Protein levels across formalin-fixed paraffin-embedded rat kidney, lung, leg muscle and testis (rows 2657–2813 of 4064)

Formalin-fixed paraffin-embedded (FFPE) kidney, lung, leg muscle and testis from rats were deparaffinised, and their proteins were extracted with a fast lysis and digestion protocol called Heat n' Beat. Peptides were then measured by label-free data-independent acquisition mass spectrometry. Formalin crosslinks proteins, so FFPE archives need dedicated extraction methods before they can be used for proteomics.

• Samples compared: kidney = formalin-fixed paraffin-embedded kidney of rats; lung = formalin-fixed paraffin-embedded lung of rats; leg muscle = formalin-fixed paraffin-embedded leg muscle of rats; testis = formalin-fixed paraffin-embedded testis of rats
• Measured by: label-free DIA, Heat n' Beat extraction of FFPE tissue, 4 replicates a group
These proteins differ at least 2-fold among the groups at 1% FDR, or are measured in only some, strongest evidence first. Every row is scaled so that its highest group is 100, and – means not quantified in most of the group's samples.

• Secisbp2 (Selenocysteine insertion sequence-binding protein 2)	kidney = 23, lung = –, leg muscle = –, testis = 100
• Slc1a4	kidney = 27, lung = 100, leg muscle = –, testis = 42
• Hnrnpu (Heterogeneous nuclear ribonucleoprotein U)	kidney = 62, lung = 77, leg muscle = 35, testis = 100
• Tut1 (Speckle targeted PIP5K1A-regulated poly(A) polymerase)	kidney = 28, lung = 54, leg muscle = –, testis = 100
• Lrrfip1 (LRR binding FLII interacting protein 1)	kidney = 36, lung = 100, leg muscle = 61, testis = 11
• Mrpl20 (Large ribosomal subunit protein bL20m)	kidney = 100, lung = 31, leg muscle = 49, testis = 40
• Camlg (Guided entry of tail-anchored proteins factor CAMLG)	kidney = 37, lung = 54, leg muscle = 59, testis = 100
• Baat (Bile acid-CoA:amino acid N-acyltransferase)	kidney = 100, lung = 19, leg muscle = –, testis = –
• Mrps28	kidney = 100, lung = 21, leg muscle = 73, testis = 41
• RT-Kit-WR (Retention time kit peptide)	kidney = 55, lung = 38, leg muscle = 100, testis = 27
• Ado (2-aminoethanethiol dioxygenase)	kidney = 42, lung = 35, leg muscle = –, testis = 100
• Pglyrp2 (Peptidoglycan recognition protein 2)	kidney = 58, lung = 100, leg muscle = 58, testis = 29
• Cd2bp2 (CD2 antigen cytoplasmic tail-binding protein 2)	kidney = 38, lung = 54, leg muscle = –, testis = 100
• Wdr81 (WD repeat-containing protein 81)	kidney = 100, lung = 55, leg muscle = –, testis = 38
• Gab1 (GRB2-associated binding protein 1)	kidney = 36, lung = 50, leg muscle = –, testis = 100
• Rab3gap1 (Rab3 GTPase-activating protein catalytic subunit)	kidney = 37, lung = 60, leg muscle = 73, testis = 100
• Slc44a1 (Choline transporter-like protein 1)	kidney = 30, lung = 100, leg muscle = –, testis = 32
• Myo1e (Unconventional myosin-Ie)	kidney = 71, lung = 100, leg muscle = 43, testis = 26
• Ccdc115 (Vacuolar ATPase assembly protein VMA22)	kidney = 35, lung = 46, leg muscle = –, testis = 100
• Wipi2 (WD repeat domain phosphoinositide-interacting protein 2)	kidney = 40, lung = 34, leg muscle = 51, testis = 100
• Vps26b (VPS26 retromer complex component B)	kidney = 100, lung = 90, leg muscle = 42, testis = 37
• Fbxl20	kidney = 31, lung = 100, leg muscle = –, testis = 63
• Cpne7 (Copine-7)	kidney = 100, lung = 19, leg muscle = –, testis = –
• Dpp3 (Dipeptidyl peptidase 3)	kidney = 100, lung = 71, leg muscle = 46, testis = 65
• Ensa (Alpha-endosulfine)	kidney = –, lung = 100, leg muscle = –, testis = 20
• Nav2 (Neuron navigator 2)	kidney = 100, lung = 25, leg muscle = –, testis = 26
• Snrpb (Small nuclear ribonucleoprotein-associated protein B)	kidney = 48, lung = 55, leg muscle = 29, testis = 100
• Mrpl17 (Large ribosomal subunit protein bL17m)	kidney = 100, lung = 21, leg muscle = 26, testis = 29
• Mrps21 (Mitochondrial ribosomal protein S21)	kidney = 100, lung = 20, leg muscle = 84, testis = 43
• Ddx17	kidney = 59, lung = 74, leg muscle = 34, testis = 100
• Serpinb1a (Leukocyte elastase inhibitor A)	kidney = 64, lung = 100, leg muscle = 47, testis = 24
• Nln (Neurolysin, mitochondrial)	kidney = 97, lung = 79, leg muscle = 100, testis = 43
• Npepl1 (Aminopeptidase-like 1)	kidney = 86, lung = 60, leg muscle = 100, testis = 46
• Lin7a (Protein lin-7 homolog A)	kidney = 100, lung = 77, leg muscle = 28, testis = 53
• Mtres1 (Mitochondrial transcription rescue factor 1)	kidney = 86, lung = 30, leg muscle = 60, testis = 100
• Plrg1 (Pleiotropic regulator 1)	kidney = 37, lung = 50, leg muscle = 40, testis = 100
• Mcat (Malonyl-CoA-acyl carrier protein transacylase)	kidney = 48, lung = 20, leg muscle = 28, testis = 100
• Capn5 (Calpain-5)	kidney = 26, lung = 100, leg muscle = –, testis = 20
• Srrt (Arsenite-resistance protein 2)	kidney = 60, lung = 62, leg muscle = 30, testis = 100
• Exoc6 (Exocyst complex component 6)	kidney = 100, lung = 53, leg muscle = 37, testis = 54
• Kyat3 (Kynurenine--oxoglutarate transaminase 3)	kidney = 100, lung = 26, leg muscle = 55, testis = 76
• Septin9 (Septin-9)	kidney = 54, lung = 100, leg muscle = 34, testis = 75
• Mgst2 (Microsomal glutathione S-transferase 2)	kidney = –, lung = 100, leg muscle = –, testis = 24
• Nck2 (Cytoplasmic protein)	kidney = 38, lung = 100, leg muscle = 80, testis = 62
• Cyp51a1 (Lanosterol 14-alpha demethylase)	kidney = 75, lung = 34, leg muscle = –, testis = 100
• Kif3b (Kinesin-like protein)	kidney = 18, lung = 21, leg muscle = 38, testis = 100
• Prep (Prolyl endopeptidase)	kidney = 44, lung = 55, leg muscle = 100, testis = 55
• Lman2	kidney = 73, lung = 53, leg muscle = 47, testis = 100
• Oxr1 (Oxidation resistance protein 1)	kidney = 17, lung = 67, leg muscle = 75, testis = 100
• Rab5b	kidney = 74, lung = 100, leg muscle = 46, testis = 47
• Atad3a (ATPase family AAA domain-containing protein 3A)	kidney = 100, lung = 31, leg muscle = 35, testis = 51
• Pag1 (Phosphoprotein associated with glycosphingolipid-enriched microdomains 1)	kidney = 31, lung = 100, leg muscle = –, testis = 42
• Hebp1 (Heme-binding protein 1)	kidney = 96, lung = 100, leg muscle = 80, testis = 29
• Hmgb3 (High mobility group box 3 like 1)	kidney = 100, lung = 96, leg muscle = 98, testis = 36
• Sf3b4 (Splicing factor 3B subunit 4)	kidney = 56, lung = 62, leg muscle = 37, testis = 100
• Selenoo	kidney = 100, lung = 29, leg muscle = 51, testis = 28
• Tmx1 (Thioredoxin-related transmembrane protein 1)	kidney = 38, lung = 53, leg muscle = 47, testis = 100
• Elob (Elongin-B)	kidney = 48, lung = 48, leg muscle = 70, testis = 100
• Fcsk (Fucose kinase)	kidney = 40, lung = 41, leg muscle = –, testis = 100
• Ppfibp1 (PPFIA binding protein 1)	kidney = 50, lung = 100, leg muscle = –, testis = 19
• Metap1 (Methionine aminopeptidase)	kidney = 70, lung = 44, leg muscle = 86, testis = 100
• Sec61b	kidney = 80, lung = 100, leg muscle = 36, testis = 83
• Rab24 (RAB24, member RAS oncogene family)	kidney = 100, lung = 44, leg muscle = 64, testis = 40
• Metap2 (Methionine aminopeptidase 2)	kidney = 51, lung = 42, leg muscle = 77, testis = 100
• Phactr4 (Phosphatase and actin regulator 4)	kidney = 100, lung = 83, leg muscle = –, testis = 44
• Linc00176 (Pre-mRNA-processing factor 6)	kidney = 47, lung = 58, leg muscle = 43, testis = 100
• Ntmt1 (N-terminal Xaa-Pro-Lys N-methyltransferase 1)	kidney = 38, lung = 45, leg muscle = 100, testis = 61
• Prkag1 (5'-AMP-activated protein kinase subunit gamma-1)	kidney = 100, lung = 88, leg muscle = 100, testis = 33
• Rassf2 (Ras association domain-containing protein 2)	kidney = 35, lung = 48, leg muscle = –, testis = 100
• Cops7a (COP9 signalosome subunit 7A)	kidney = 52, lung = 40, leg muscle = 100, testis = 90
• Arhgap27 (Rho GTPase-activating protein 27)	kidney = 23, lung = 100, leg muscle = –, testis = –
• Golga3-ps1	kidney = 41, lung = 61, leg muscle = 25, testis = 100
• Mpo (Myeloperoxidase)	kidney = 19, lung = 100, leg muscle = –, testis = –
• Cpne1 (Copine-1)	kidney = 67, lung = 100, leg muscle = 44, testis = 34
• Dsp (Desmoplakin)	kidney = 22, lung = 64, leg muscle = –, testis = 100
• Mink1 (Misshapen-like kinase 1)	kidney = 86, lung = 100, leg muscle = –, testis = 36
• Pafah1b1 (Platelet-activating factor acetylhydrolase IB subunit alpha)	kidney = 50, lung = 64, leg muscle = 54, testis = 100
• Snx7 (Sorting nexin 7)	kidney = 92, lung = 100, leg muscle = –, testis = 40
• Papss2	kidney = 100, lung = 32, leg muscle = –, testis = 41
• U2af2	kidney = 53, lung = 53, leg muscle = 33, testis = 100
• Mrpl3 (Large ribosomal subunit protein uL3m)	kidney = 100, lung = 26, leg muscle = 60, testis = 48
• Plgrkt (Plasminogen receptor (KT))	kidney = 100, lung = 60, leg muscle = 77, testis = 30
• Hadhb (Trifunctional enzyme subunit beta, mitochondrial)	kidney = 100, lung = 32, leg muscle = 78, testis = 80
• Ccdc43 (Coiled-coil domain-containing protein 43)	kidney = 86, lung = 58, leg muscle = 100, testis = 36
• Cpsf2 (Cleavage and polyadenylation specificity factor subunit 2)	kidney = 43, lung = 50, leg muscle = –, testis = 100
• Vta1	kidney = 100, lung = 84, leg muscle = 44, testis = 77
• Rpl3 (Large ribosomal subunit protein uL3)	kidney = 94, lung = 76, leg muscle = 39, testis = 100
• Q5M951 (UPF0688 protein C1orf174 homolog)	kidney = 100, lung = 42, leg muscle = –, testis = 48
• Actr3 (Actin-related protein 3)	kidney = 95, lung = 100, leg muscle = 51, testis = 36
• Arl6ip1 (ADP-ribosylation factor like GTPase 6 interacting protein 1)	kidney = 100, lung = 24, leg muscle = –, testis = 46
• Ceacam1 (Cell adhesion molecule CEACAM1)	kidney = 26, lung = 100, leg muscle = –, testis = –
• Tcerg1 (Transcription elongation regulator 1)	kidney = 46, lung = 71, leg muscle = 44, testis = 100
• Mrps7 (Small ribosomal subunit protein uS7m)	kidney = 100, lung = 30, leg muscle = 58, testis = 51
• Rbm8a (RNA-binding protein 8A)	kidney = 36, lung = 48, leg muscle = 35, testis = 100
• Prpf8 (Pre-mRNA-processing-splicing factor 8)	kidney = 50, lung = 63, leg muscle = 34, testis = 100
• Gps1 (G protein pathway suppressor 1)	kidney = 51, lung = 40, leg muscle = 52, testis = 100
• Hspa4 (Heat shock 70 kDa protein 4)	kidney = 85, lung = 58, leg muscle = 49, testis = 100
• Aox1 (Aldehyde oxidase 1)	kidney = 31, lung = 93, leg muscle = –, testis = 100
• Ralb (Ras-related protein Ral-B)	kidney = 100, lung = 97, leg muscle = 40, testis = 100
• Ttc7b (Tetratricopeptide repeat domain 7B)	kidney = 75, lung = 100, leg muscle = 26, testis = 71
• Fkbp11 (peptidylprolyl isomerase)	kidney = –, lung = 100, leg muscle = 84, testis = 37
• Lrch4 (Leucine-rich repeat and calponin homology domain-containing protein 4)	kidney = 100, lung = 83, leg muscle = –, testis = 36
• Iars2 (Isoleucine--tRNA ligase, mitochondrial)	kidney = 100, lung = 42, leg muscle = 53, testis = 58
• Gba1 (Glucosylceramidase)	kidney = 100, lung = 100, leg muscle = 100, testis = 39
• Thnsl1 (Threonine synthase-like 1)	kidney = 52, lung = 31, leg muscle = –, testis = 100
• Arhgef7 (Rho guanine nucleotide exchange factor 7)	kidney = 50, lung = 100, leg muscle = 39, testis = 62
• Myom3 (Myomesin-3)	kidney = –, lung = 21, leg muscle = 100, testis = –
• Spag6l (Sperm-associated antigen 6)	kidney = –, lung = 25, leg muscle = –, testis = 100
• Abcd3 (ATP-binding cassette sub-family D member 3)	kidney = 100, lung = 36, leg muscle = –, testis = 50
• Cfap298 (Cilia- and flagella-associated protein 298)	kidney = 14, lung = 27, leg muscle = –, testis = 100
• Uck1 (Uridine-cytidine kinase)	kidney = 100, lung = 61, leg muscle = 38, testis = 99
• Pign (GPI ethanolamine phosphate transferase 1)	kidney = 100, lung = 47, leg muscle = –, testis = 20
• Cep170 (Centrosomal protein of 170 kDa)	kidney = 18, lung = 100, leg muscle = –, testis = 98
• Nup93 (Nuclear pore complex protein Nup93)	kidney = 47, lung = 72, leg muscle = 36, testis = 100
• Alg5 (Dolichyl-phosphate beta-glucosyltransferase)	kidney = 54, lung = 67, leg muscle = 100, testis = 33
• H1f2 (H1.2 linker histone, cluster member)	kidney = 52, lung = 100, leg muscle = 40, testis = 33
• Eif3i (Eukaryotic translation initiation factor 3 subunit I)	kidney = 68, lung = 48, leg muscle = 61, testis = 100
• Cab39l	kidney = 37, lung = 33, leg muscle = 97, testis = 100
• Plcg1 (1-phosphatidylinositol 4,5-bisphosphate phosphodiesterase gamma)	kidney = 26, lung = 45, leg muscle = 100, testis = 21
• Eogt (EGF domain-specific O-linked N-acetylglucosamine transferase)	kidney = 24, lung = 100, leg muscle = –, testis = –
• Cdv3 (Protein CDV3 homolog)	kidney = 56, lung = 49, leg muscle = 47, testis = 100
• F9 (Coagulation factor IX)	kidney = 32, lung = 100, leg muscle = –, testis = –
• Cfap70 (Cilia and flagella associated protein 70)	kidney = –, lung = 9, leg muscle = 100, testis = 36
• Trio (Triple functional domain protein)	kidney = 57, lung = 100, leg muscle = –, testis = 24
• Rnps1 (RNA-binding protein with serine-rich domain 1)	kidney = 41, lung = 74, leg muscle = 37, testis = 100
• ProCal (peptides RT cal)	kidney = 51, lung = 35, leg muscle = 100, testis = 29
• Spesp1 (Sperm equatorial segment protein 1)	kidney = –, lung = 30, leg muscle = –, testis = 100
• H2ac18 (Histone H2A type 2-A)	kidney = 40, lung = 100, leg muscle = 31, testis = 43
• Lonp2 (Lon protease homolog 2, peroxisomal)	kidney = 100, lung = 30, leg muscle = –, testis = 33
• Inppl1 (Phosphatidylinositol 3,4,5-trisphosphate 5-phosphatase 2)	kidney = 42, lung = 35, leg muscle = 100, testis = 98
• Rbm39 (RNA binding motif protein 39)	kidney = 63, lung = 72, leg muscle = 33, testis = 100
• Fbxo3 (F-box only protein 3)	kidney = 29, lung = 37, leg muscle = 39, testis = 100
• Slc16a7 (Monocarboxylate transporter 2)	kidney = 100, lung = –, leg muscle = –, testis = 31
• Stx18 (Syntaxin-18)	kidney = 55, lung = 47, leg muscle = 32, testis = 100
• Nsfl1c (NSFL1 cofactor p47)	kidney = 50, lung = 48, leg muscle = 62, testis = 100
• Itsn2 (Intersectin 2)	kidney = 75, lung = 100, leg muscle = –, testis = 36
• Asb9 (Ankyrin repeat and SOCS box-containing 9)	kidney = 28, lung = –, leg muscle = –, testis = 100
• Lsm3 (U6 snRNA-associated Sm-like protein LSm3)	kidney = 37, lung = 64, leg muscle = 47, testis = 100
• Mrpl34 (Large ribosomal subunit protein bL34m)	kidney = 100, lung = 20, leg muscle = 42, testis = 70
• Atl1 (Atlastin-1)	kidney = 43, lung = 100, leg muscle = 36, testis = 95
• Xrcc1 (DNA repair protein XRCC1)	kidney = 40, lung = 40, leg muscle = –, testis = 100
• Rasa1 (Ras GTPase-activating protein 1)	kidney = 27, lung = 51, leg muscle = 100, testis = 92
• Rbbp6 (RB binding protein 6, ubiquitin ligase)	kidney = 29, lung = 51, leg muscle = –, testis = 100
• Swap70 (Switching B-cell complex subunit SWAP70)	kidney = 100, lung = 59, leg muscle = 96, testis = 27
• Frem2 (FRAS1 related extracellular matrix 2)	kidney = 23, lung = 100, leg muscle = –, testis = –
• Abcb10 (ATP-binding cassette sub-family B member 10, mitochondrial)	kidney = 100, lung = 62, leg muscle = 92, testis = 14
• Rufy1 (RUN and FYVE domain-containing protein 1)	kidney = 100, lung = 76, leg muscle = 57, testis = 40
• Lima1 (LIM domain and actin-binding protein 1)	kidney = 100, lung = 90, leg muscle = 57, testis = 34
• Commd2 (COMM domain containing 2)	kidney = 100, lung = 74, leg muscle = 44, testis = 42
• Kiaa2013	kidney = 29, lung = 30, leg muscle = –, testis = 100
• Cdk16 (cyclin-dependent kinase)	kidney = 38, lung = 47, leg muscle = –, testis = 100
• Mob2 (MOB kinase activator 2)	kidney = 55, lung = 100, leg muscle = 96, testis = 46
• Stk11 (Serine/threonine-protein kinase STK11)	kidney = 26, lung = 15, leg muscle = –, testis = 100
• Tapbp (TAP binding protein)	kidney = 49, lung = 100, leg muscle = 44, testis = 30
• Rsph9 (Radial spoke head protein 9 homolog)	kidney = –, lung = 30, leg muscle = –, testis = 100
• Srr (Serine racemase)	kidney = 100, lung = 40, leg muscle = –, testis = 43
• Eml2 (EMAP like 2)	kidney = 64, lung = 100, leg muscle = 59, testis = 37